Title: Human MUTZ-3-derived dendritic-like cells exposed to glyphosate, glyphosate formulations, POEA surfactant or p-phenylenediamine

MUTZ-3 is a human acute myeloid leukaemia cell line that can be differentiated into dendritic-like cells, and it is used in cell-based tests that predict whether chemicals cause allergic skin sensitization. The cells were exposed for 24 h to pure glyphosate, to two commercial glyphosate herbicide formulations (Jablo and Flex), or to POEA (polyethoxylated tallow amine), a surfactant used in such formulations. The known contact sensitizer p-phenylenediamine (PPD) served as a positive control, and water or DMSO served as vehicle controls.

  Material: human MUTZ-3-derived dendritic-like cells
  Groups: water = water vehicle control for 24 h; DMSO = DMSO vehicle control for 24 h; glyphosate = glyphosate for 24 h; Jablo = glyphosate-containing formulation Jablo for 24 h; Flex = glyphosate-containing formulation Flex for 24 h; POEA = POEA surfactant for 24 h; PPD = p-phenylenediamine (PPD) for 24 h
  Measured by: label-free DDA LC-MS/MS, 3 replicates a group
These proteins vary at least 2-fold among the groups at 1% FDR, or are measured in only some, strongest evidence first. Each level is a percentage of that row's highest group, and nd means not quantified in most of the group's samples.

gene	water	DMSO	glyphosate	Jablo	Flex	POEA	PPD
FDFT1	6	5	7	100	32	44	7
FAR1	28	31	28	62	100	67	22
MVK	10	13	10	100	40	72	11
RRM2	40	59	40	21	17	21	100
EEF1A1/EEF1A2	76	100	75	70	21	70	72
TK1	52	52	49	31	15	22	100
LSS	12	14	11	100	47	63	13
TYMS	87	100	89	32	20	40	76
FADS2	20	19	23	100	46	80	14
CYP51A1	15	14	16	100	49	64	20
DHCR7	21	25	21	100	61	91	26
ACAT2	19	22	22	100	37	70	20
MVD	23	26	23	100	48	80	22
CSF1R	27	34	28	48	38	100	32
SQSTM1	28	30	25	100	45	82	37
CALCOCO2	30	53	52	91	43	100	68
FDPS	35	35	37	100	50	79	31
CKB	70	95	77	65	100	87	32
ITGA2B	73	48	78	64	100	80	43
CLNS1A	65	100	80	44	35	60	86
NFKB2	40	51	46	100	63	59	31
ASNS	48	44	39	57	100	72	54
FASN	48	50	49	100	52	78	40
SDCBP	42	43	36	100	53	91	48
NUFIP2	93	100	88	90	41	59	95
SERINC1	39	49	43	91	56	100	45
DHX38	88	88	100	82	42	96	89
ICAM1	44	54	42	100	88	74	57
SUGP1	100	91	70	81	51	43	78
KIF4A	100	86	84	55	44	61	71
KPNA2	100	97	97	59	47	53	75
RAB32	65	53	45	100	88	97	84
TELO2	87	90	100	65	48	60	89
CHTOP	100	82	91	79	47	78	81
GPKOW	100	94	98	72	48	82	78
FCER1G	46	45	51	98	75	100	60
FTO	81	78	77	63	48	72	100
CD63	50	49	52	100	78	100	61
BPI	57	52	58	49	100	66	72
WDHD1	100	83	87	62	49	55	92
HELLS	93	100	93	57	50	67	93
S100A9	49	72	80	56	82	68	100
UNC119B	57	49	82	57	100	88	60

Enzymes of the mevalonate and cholesterol synthesis pathway (FDFT1, MVK, LSS, CYP51A1, DHCR7, MVD, FDPS, ACAT2) peak with Jablo and are also raised with POEA and Flex. Pure glyphosate stays close to the water control for these enzymes, which points to the surfactant-containing treatments rather than glyphosate itself. The nucleotide-synthesis enzymes RRM2 and TK1 are highest with PPD and lowest in the surfactant-containing groups.